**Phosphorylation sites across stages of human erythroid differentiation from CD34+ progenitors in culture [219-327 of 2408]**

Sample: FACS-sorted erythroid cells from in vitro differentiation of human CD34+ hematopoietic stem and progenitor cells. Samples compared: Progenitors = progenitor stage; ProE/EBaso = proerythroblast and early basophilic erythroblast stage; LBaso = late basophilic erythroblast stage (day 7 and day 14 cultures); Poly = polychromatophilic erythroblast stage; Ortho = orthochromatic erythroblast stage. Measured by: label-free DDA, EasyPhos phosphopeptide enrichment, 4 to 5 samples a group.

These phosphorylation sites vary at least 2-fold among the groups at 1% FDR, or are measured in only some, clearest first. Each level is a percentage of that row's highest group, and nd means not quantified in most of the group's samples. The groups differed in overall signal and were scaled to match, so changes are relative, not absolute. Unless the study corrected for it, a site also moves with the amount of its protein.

{"gene": "DNAJC6", "site": "S566", "protein id": "O75061", "Progenitors": 15, "ProE/EBaso": 23, "LBaso": 28, "Poly": 41, "Ortho": 100}
{"gene": "RB1", "site": "S811", "protein id": "P06400", "Progenitors": 46, "ProE/EBaso": 65, "LBaso": 100, "Poly": 78, "Ortho": 10}
{"gene": "MYO18A", "site": "S102", "protein id": "A0A0D9SFK2", "Progenitors": 10, "ProE/EBaso": 36, "LBaso": 45, "Poly": 69, "Ortho": 100}
{"gene": "KLF3", "site": "S71", "protein id": "P57682", "Progenitors": 19, "ProE/EBaso": 37, "LBaso": 59, "Poly": 100, "Ortho": 89}
{"gene": "BIN2", "site": "S458", "protein id": "Q9UBW5", "Progenitors": 100, "ProE/EBaso": 2, "LBaso": 2, "Poly": 3, "Ortho": "nd"}
{"gene": "KLF3", "site": "S78", "protein id": "P57682", "Progenitors": 16, "ProE/EBaso": 32, "LBaso": 52, "Poly": 100, "Ortho": 68}
{"gene": "ARRB1", "site": "S412", "protein id": "P49407", "Progenitors": 100, "ProE/EBaso": 33, "LBaso": 22, "Poly": 13, "Ortho": 12}
{"gene": "IRS2", "site": "S388", "protein id": "Q9Y4H2", "Progenitors": 16, "ProE/EBaso": 17, "LBaso": 13, "Poly": 26, "Ortho": 100}
{"gene": "RB1", "site": "T826", "protein id": "P06400", "Progenitors": 43, "ProE/EBaso": 74, "LBaso": 88, "Poly": 100, "Ortho": 15}
{"gene": "SMIM1", "site": "S28", "protein id": "B2RUZ4", "Progenitors": 9, "ProE/EBaso": 21, "LBaso": 21, "Poly": 29, "Ortho": 100}
{"gene": "ATP7A", "site": "S1432 and/or S1435", "protein id": "Q04656", "Progenitors": 15, "ProE/EBaso": 33, "LBaso": 35, "Poly": 48, "Ortho": 100}
{"gene": "CDC42EP3", "site": "S108", "protein id": "Q9UKI2", "Progenitors": 100, "ProE/EBaso": 4, "LBaso": "nd", "Poly": "nd", "Ortho": "nd"}
{"gene": "BCL11A", "site": "S630", "protein id": "Q9H165", "Progenitors": 12, "ProE/EBaso": 24, "LBaso": 53, "Poly": 100, "Ortho": 40}
{"gene": "IRS2", "site": "S391", "protein id": "Q9Y4H2", "Progenitors": 15, "ProE/EBaso": 19, "LBaso": 13, "Poly": 27, "Ortho": 100}
{"gene": "FGD3", "site": "S128", "protein id": "Q5JSP0", "Progenitors": 100, "ProE/EBaso": 27, "LBaso": 17, "Poly": "nd", "Ortho": "nd"}
{"gene": "UTP20", "site": "T1741", "protein id": "O75691", "Progenitors": 100, "ProE/EBaso": 85, "LBaso": 77, "Poly": 45, "Ortho": 19}
{"gene": "IRF2BPL", "site": "S659", "protein id": "Q9H1B7", "Progenitors": 80, "ProE/EBaso": 100, "LBaso": 73, "Poly": 25, "Ortho": 15}
{"gene": "STK39", "site": "S371", "protein id": "Q9UEW8", "Progenitors": 100, "ProE/EBaso": 50, "LBaso": 24, "Poly": 12, "Ortho": 8}
{"gene": "TOR1AIP1", "site": "S135", "protein id": "Q5JTV8", "Progenitors": 100, "ProE/EBaso": 28, "LBaso": 8, "Poly": 18, "Ortho": "nd"}
{"gene": "ARVCF", "site": "T642", "protein id": "O00192", "Progenitors": 15, "ProE/EBaso": 47, "LBaso": 65, "Poly": 87, "Ortho": 100}
{"gene": "TNS1", "site": "S1398", "protein id": "Q9HBL0", "Progenitors": "nd", "ProE/EBaso": 5, "LBaso": 36, "Poly": 73, "Ortho": 100}
{"gene": "NAGK", "site": "S76", "protein id": "Q9UJ70", "Progenitors": 19, "ProE/EBaso": 9, "LBaso": 24, "Poly": 28, "Ortho": 100}
{"gene": "SLC12A6", "site": "S1032", "protein id": "Q9UHW9", "Progenitors": 100, "ProE/EBaso": 99, "LBaso": 48, "Poly": 27, "Ortho": 18}
{"gene": "DENND4A", "site": "S731", "protein id": "Q7Z401", "Progenitors": 13, "ProE/EBaso": 22, "LBaso": 37, "Poly": 57, "Ortho": 100}
{"gene": "METTL3", "site": "S50", "protein id": "Q86U44", "Progenitors": 9, "ProE/EBaso": 4, "LBaso": 4, "Poly": 3, "Ortho": 100}
{"gene": "NUSAP1", "site": "T314", "protein id": "Q9BXS6", "Progenitors": "nd", "ProE/EBaso": 19, "LBaso": 42, "Poly": 100, "Ortho": 9}
{"gene": "RASAL3", "site": "S231", "protein id": "Q86YV0", "Progenitors": 100, "ProE/EBaso": 13, "LBaso": 6, "Poly": "nd", "Ortho": "nd"}
{"gene": "WRN", "site": "S1133", "protein id": "Q14191", "Progenitors": 58, "ProE/EBaso": 88, "LBaso": 100, "Poly": 88, "Ortho": 17}
{"gene": "PSD4", "site": "S1019", "protein id": "Q8NDX1", "Progenitors": 100, "ProE/EBaso": 59, "LBaso": 35, "Poly": 19, "Ortho": 15}
{"gene": "SYNRG", "site": "S919", "protein id": "Q9UMZ2", "Progenitors": 14, "ProE/EBaso": 15, "LBaso": 17, "Poly": 42, "Ortho": 100}
{"gene": "ARHGAP23", "site": "S372", "protein id": "Q9P227", "Progenitors": 4, "ProE/EBaso": 17, "LBaso": 48, "Poly": 97, "Ortho": 100}
{"gene": "ITSN1", "site": "S986", "protein id": "Q15811", "Progenitors": "nd", "ProE/EBaso": 4, "LBaso": 15, "Poly": 48, "Ortho": 100}
{"gene": "TRIP11", "site": "S1842", "protein id": "Q15643", "Progenitors": 81, "ProE/EBaso": 100, "LBaso": 67, "Poly": 27, "Ortho": 11}
{"gene": "ZMYM4", "site": "S122", "protein id": "Q5VZL5", "Progenitors": 100, "ProE/EBaso": 71, "LBaso": 52, "Poly": 24, "Ortho": 14}
{"gene": "LMNB1", "site": "T20", "protein id": "P20700", "Progenitors": 45, "ProE/EBaso": 72, "LBaso": 100, "Poly": 95, "Ortho": 17}
{"gene": "CBX5", "site": "S92", "protein id": "P45973", "Progenitors": 6, "ProE/EBaso": 12, "LBaso": 21, "Poly": 53, "Ortho": 100}
{"gene": "RASAL3", "site": "S228", "protein id": "Q86YV0", "Progenitors": 100, "ProE/EBaso": 13, "LBaso": 6, "Poly": "nd", "Ortho": "nd"}
{"gene": "BCR", "site": "S122", "protein id": "P11274", "Progenitors": 100, "ProE/EBaso": 49, "LBaso": "nd", "Poly": 10, "Ortho": "nd"}
{"gene": "RAB12", "site": "S21", "protein id": "Q6IQ22", "Progenitors": 19, "ProE/EBaso": 23, "LBaso": 36, "Poly": 54, "Ortho": 100}
{"gene": "MAP2K2", "site": "S26", "protein id": "P36507", "Progenitors": "nd", "ProE/EBaso": 7, "LBaso": "nd", "Poly": 14, "Ortho": 100}
{"gene": "RUNX1", "site": "S21", "protein id": "Q01196", "Progenitors": 100, "ProE/EBaso": 27, "LBaso": 17, "Poly": 8, "Ortho": 4}
{"gene": "TNS1", "site": "S1040", "protein id": "Q9HBL0", "Progenitors": "nd", "ProE/EBaso": "nd", "LBaso": 7, "Poly": 52, "Ortho": 100}
{"gene": "UBXN6", "site": "S96", "protein id": "Q9BZV1", "Progenitors": 10, "ProE/EBaso": 13, "LBaso": "nd", "Poly": 48, "Ortho": 100}
{"gene": "ANLN", "site": "S54", "protein id": "Q9NQW6", "Progenitors": 30, "ProE/EBaso": 50, "LBaso": 72, "Poly": 100, "Ortho": 21}
{"gene": "PGM2L1", "site": "S175", "protein id": "Q6PCE3", "Progenitors": 8, "ProE/EBaso": 9, "LBaso": 18, "Poly": 23, "Ortho": 100}
{"gene": "FAS", "site": "S225", "protein id": "P25445", "Progenitors": 8, "ProE/EBaso": 23, "LBaso": 39, "Poly": 66, "Ortho": 100}
{"gene": "LIMD1", "site": "S316", "protein id": "Q9UGP4", "Progenitors": 100, "ProE/EBaso": 40, "LBaso": 31, "Poly": 23, "Ortho": 14}
{"gene": "CCDC86", "site": "S110", "protein id": "Q9H6F5", "Progenitors": 100, "ProE/EBaso": 84, "LBaso": 55, "Poly": 18, "Ortho": 6}
{"gene": "RAD23A", "site": "S133", "protein id": "P54725", "Progenitors": 8, "ProE/EBaso": 13, "LBaso": "nd", "Poly": "nd", "Ortho": 100}
{"gene": "CPEB4", "site": "S97", "protein id": "Q17RY0", "Progenitors": "nd", "ProE/EBaso": 5, "LBaso": 10, "Poly": 23, "Ortho": 100}
{"gene": "RASAL3", "site": "S167", "protein id": "Q86YV0", "Progenitors": 100, "ProE/EBaso": 12, "LBaso": "nd", "Poly": "nd", "Ortho": "nd"}
{"gene": "RIOK2", "site": "S350", "protein id": "Q9BVS4", "Progenitors": 87, "ProE/EBaso": 100, "LBaso": 82, "Poly": 34, "Ortho": 9}
{"gene": "MFSD2B", "site": "S12", "protein id": "A6NFX1", "Progenitors": 12, "ProE/EBaso": 30, "LBaso": 41, "Poly": 46, "Ortho": 100}
{"gene": "CASP4", "site": "S83", "protein id": "P49662", "Progenitors": 90, "ProE/EBaso": 81, "LBaso": 100, "Poly": 73, "Ortho": 10}
{"gene": "NOP58", "site": "S514", "protein id": "Q9Y2X3", "Progenitors": 100, "ProE/EBaso": 99, "LBaso": 86, "Poly": 62, "Ortho": 14}
{"gene": "RIF1", "site": "S2161", "protein id": "Q5UIP0", "Progenitors": 49, "ProE/EBaso": 64, "LBaso": 83, "Poly": 100, "Ortho": 16}
{"gene": "RFX7", "site": "S1178", "protein id": "Q2KHR2", "Progenitors": 100, "ProE/EBaso": 85, "LBaso": 54, "Poly": 30, "Ortho": 12}
{"gene": "PALM2AKAP2", "site": "S383", "protein id": "Q9Y2D5", "Progenitors": 100, "ProE/EBaso": 32, "LBaso": 6, "Poly": "nd", "Ortho": "nd"}
{"gene": "RGCC", "site": "S107", "protein id": "Q9H4X1", "Progenitors": "nd", "ProE/EBaso": 11, "LBaso": 34, "Poly": 100, "Ortho": 18}
{"gene": "INCENP", "site": "S148", "protein id": "Q9NQS7", "Progenitors": 21, "ProE/EBaso": 30, "LBaso": 44, "Poly": 100, "Ortho": 80}
{"gene": "GCSAML", "site": "S94", "protein id": "Q5JQS6", "Progenitors": 100, "ProE/EBaso": 6, "LBaso": "nd", "Poly": "nd", "Ortho": "nd"}
{"gene": "ABLIM1", "site": "S706", "protein id": "O14639", "Progenitors": 48, "ProE/EBaso": 12, "LBaso": 12, "Poly": 14, "Ortho": 100}
{"gene": "TNS1", "site": "S1525", "protein id": "Q9HBL0", "Progenitors": "nd", "ProE/EBaso": "nd", "LBaso": 6, "Poly": 48, "Ortho": 100}
{"gene": "RREB1", "site": "S42", "protein id": "Q92766", "Progenitors": 78, "ProE/EBaso": 100, "LBaso": 94, "Poly": 64, "Ortho": 12}
{"gene": "MARF1", "site": "S1571", "protein id": "Q9Y4F3", "Progenitors": 16, "ProE/EBaso": 17, "LBaso": 19, "Poly": 24, "Ortho": 100}
{"gene": "CCDC86", "site": "S80", "protein id": "Q9H6F5", "Progenitors": 100, "ProE/EBaso": 75, "LBaso": 50, "Poly": 18, "Ortho": 7}
{"gene": "LARP1", "site": "S766", "protein id": "Q6PKG0", "Progenitors": 12, "ProE/EBaso": 11, "LBaso": 21, "Poly": 38, "Ortho": 100}
{"gene": "RFFL", "site": "S229", "protein id": "Q8WZ73", "Progenitors": 13, "ProE/EBaso": 15, "LBaso": 21, "Poly": 47, "Ortho": 100}
{"gene": "ASAP1", "site": "S1027", "protein id": "Q9ULH1", "Progenitors": 14, "ProE/EBaso": 33, "LBaso": 49, "Poly": 65, "Ortho": 100}
{"gene": "VCF1", "site": "S21", "protein id": "Q969W3", "Progenitors": 13, "ProE/EBaso": 20, "LBaso": 28, "Poly": 36, "Ortho": 100}
{"gene": "LYL1", "site": "S260", "protein id": "P12980", "Progenitors": 89, "ProE/EBaso": 100, "LBaso": 80, "Poly": 63, "Ortho": 20}
{"gene": "NOP2", "site": "S786", "protein id": "P46087", "Progenitors": 91, "ProE/EBaso": 96, "LBaso": 100, "Poly": 60, "Ortho": 18}
{"gene": "SAMSN1", "site": "S107", "protein id": "Q9NSI8", "Progenitors": 100, "ProE/EBaso": 9, "LBaso": 7, "Poly": "nd", "Ortho": "nd"}
{"gene": "IQSEC1", "site": "S417", "protein id": "Q6DN90", "Progenitors": 13, "ProE/EBaso": 44, "LBaso": 69, "Poly": 100, "Ortho": 70}
{"gene": "FRMD4A", "site": "S694", "protein id": "Q9P2Q2", "Progenitors": "nd", "ProE/EBaso": "nd", "LBaso": 12, "Poly": 25, "Ortho": 100}
{"gene": "ORC1", "site": "S273", "protein id": "Q13415", "Progenitors": 30, "ProE/EBaso": 52, "LBaso": 98, "Poly": 100, "Ortho": 23}
{"gene": "MARCHF3", "site": "S233", "protein id": "Q86UD3", "Progenitors": 11, "ProE/EBaso": 15, "LBaso": 33, "Poly": 47, "Ortho": 100}
{"gene": "RERE", "site": "S679", "protein id": "Q9P2R6", "Progenitors": 100, "ProE/EBaso": 66, "LBaso": 38, "Poly": 23, "Ortho": 12}
{"gene": "VAMP3", "site": "S11", "protein id": "Q15836", "Progenitors": "nd", "ProE/EBaso": 4, "LBaso": 9, "Poly": 51, "Ortho": 100}
{"gene": "NPM1", "site": "T199", "protein id": "P06748", "Progenitors": 41, "ProE/EBaso": 65, "LBaso": 100, "Poly": 85, "Ortho": 13}
{"gene": "CENPI", "site": "S284", "protein id": "Q92674", "Progenitors": 14, "ProE/EBaso": 14, "LBaso": 15, "Poly": 26, "Ortho": 100}
{"gene": "ZFP36L2/ZFP36L1", "site": "S490", "protein id": "P47974", "Progenitors": 100, "ProE/EBaso": 63, "LBaso": 41, "Poly": 20, "Ortho": 11}
{"gene": "BCL9L", "site": "S21 and/or S25", "protein id": "Q86UU0", "Progenitors": 100, "ProE/EBaso": 23, "LBaso": 17, "Poly": 10, "Ortho": "nd"}
{"gene": "AHNAK", "site": "S5841", "protein id": "Q09666", "Progenitors": 100, "ProE/EBaso": 9, "LBaso": "nd", "Poly": "nd", "Ortho": "nd"}
{"gene": "FNBP1L", "site": "S295", "protein id": "Q5T0N5", "Progenitors": 19, "ProE/EBaso": 11, "LBaso": 17, "Poly": 31, "Ortho": 100}
{"gene": "PPP1R3D", "site": "S74", "protein id": "O95685", "Progenitors": 100, "ProE/EBaso": 43, "LBaso": 32, "Poly": 22, "Ortho": 17}
{"gene": "GMIP", "site": "S437", "protein id": "Q9P107", "Progenitors": 100, "ProE/EBaso": 14, "LBaso": 9, "Poly": "nd", "Ortho": "nd"}
{"gene": "KLF3", "site": "S92", "protein id": "P57682", "Progenitors": 20, "ProE/EBaso": 37, "LBaso": 53, "Poly": 84, "Ortho": 100}
{"gene": "RASAL3", "site": "S988", "protein id": "Q86YV0", "Progenitors": 100, "ProE/EBaso": 20, "LBaso": 10, "Poly": "nd", "Ortho": "nd"}
{"gene": "MATR3", "site": "S208", "protein id": "P43243", "Progenitors": 100, "ProE/EBaso": 79, "LBaso": 14, "Poly": 7, "Ortho": "nd"}
{"gene": "C2orf88", "site": "S40", "protein id": "Q9BSF0", "Progenitors": 14, "ProE/EBaso": 13, "LBaso": 16, "Poly": 32, "Ortho": 100}
{"gene": "CDCA2", "site": "S470", "protein id": "Q69YH5", "Progenitors": 19, "ProE/EBaso": 36, "LBaso": 75, "Poly": 100, "Ortho": 18}
{"gene": "SP4", "site": "T774", "protein id": "Q02446", "Progenitors": 10, "ProE/EBaso": 9, "LBaso": 14, "Poly": 30, "Ortho": 100}
{"gene": "ASAP1", "site": "S1008", "protein id": "Q9ULH1", "Progenitors": 14, "ProE/EBaso": 24, "LBaso": 42, "Poly": 68, "Ortho": 100}
{"gene": "SRFBP1", "site": "S264", "protein id": "Q8NEF9", "Progenitors": 100, "ProE/EBaso": 94, "LBaso": 62, "Poly": 32, "Ortho": 17}
{"gene": "WEE1", "site": "T173", "protein id": "P30291", "Progenitors": 67, "ProE/EBaso": 100, "LBaso": 82, "Poly": 93, "Ortho": 5}
{"gene": "RBM12", "site": "S422 and/or S424", "protein id": "Q9NTZ6", "Progenitors": 94, "ProE/EBaso": 94, "LBaso": 100, "Poly": 24, "Ortho": 9}
{"gene": "BRD7", "site": "S289", "protein id": "Q9NPI1", "Progenitors": 61, "ProE/EBaso": 85, "LBaso": 100, "Poly": 69, "Ortho": 13}
{"gene": "MARK3", "site": "S469", "protein id": "P27448", "Progenitors": 22, "ProE/EBaso": 27, "LBaso": 38, "Poly": 55, "Ortho": 100}
{"gene": "RRM2", "site": "T33", "protein id": "P31350", "Progenitors": 14, "ProE/EBaso": 23, "LBaso": 30, "Poly": 48, "Ortho": 100}
{"gene": "ZNF579", "site": "S483", "protein id": "Q8NAF0", "Progenitors": 100, "ProE/EBaso": 40, "LBaso": 26, "Poly": 16, "Ortho": 12}
{"gene": "AEBP2", "site": "S206", "protein id": "Q6ZN18", "Progenitors": 100, "ProE/EBaso": 91, "LBaso": 49, "Poly": 25, "Ortho": 16}
{"gene": "NCL", "site": "S67", "protein id": "P19338", "Progenitors": 98, "ProE/EBaso": 100, "LBaso": 98, "Poly": 69, "Ortho": 18}
{"gene": "EP300", "site": "S2315", "protein id": "Q09472", "Progenitors": 6, "ProE/EBaso": 10, "LBaso": 19, "Poly": 37, "Ortho": 100}
{"gene": "LIG1", "site": "S76", "protein id": "P18858", "Progenitors": 64, "ProE/EBaso": 84, "LBaso": 91, "Poly": 100, "Ortho": 24}
{"gene": "RERE", "site": "S675", "protein id": "Q9P2R6", "Progenitors": 100, "ProE/EBaso": 74, "LBaso": 43, "Poly": 25, "Ortho": 14}
{"gene": "NFATC2IP", "site": "S314", "protein id": "Q8NCF5", "Progenitors": 16, "ProE/EBaso": 34, "LBaso": 48, "Poly": 63, "Ortho": 100}
{"gene": "LMNA", "site": "S12", "protein id": "P02545", "Progenitors": 7, "ProE/EBaso": 10, "LBaso": 9, "Poly": 41, "Ortho": 100}
{"gene": "MCRIP2", "site": "S78", "protein id": "Q9BUT9", "Progenitors": 100, "ProE/EBaso": 64, "LBaso": 34, "Poly": 12, "Ortho": "nd"}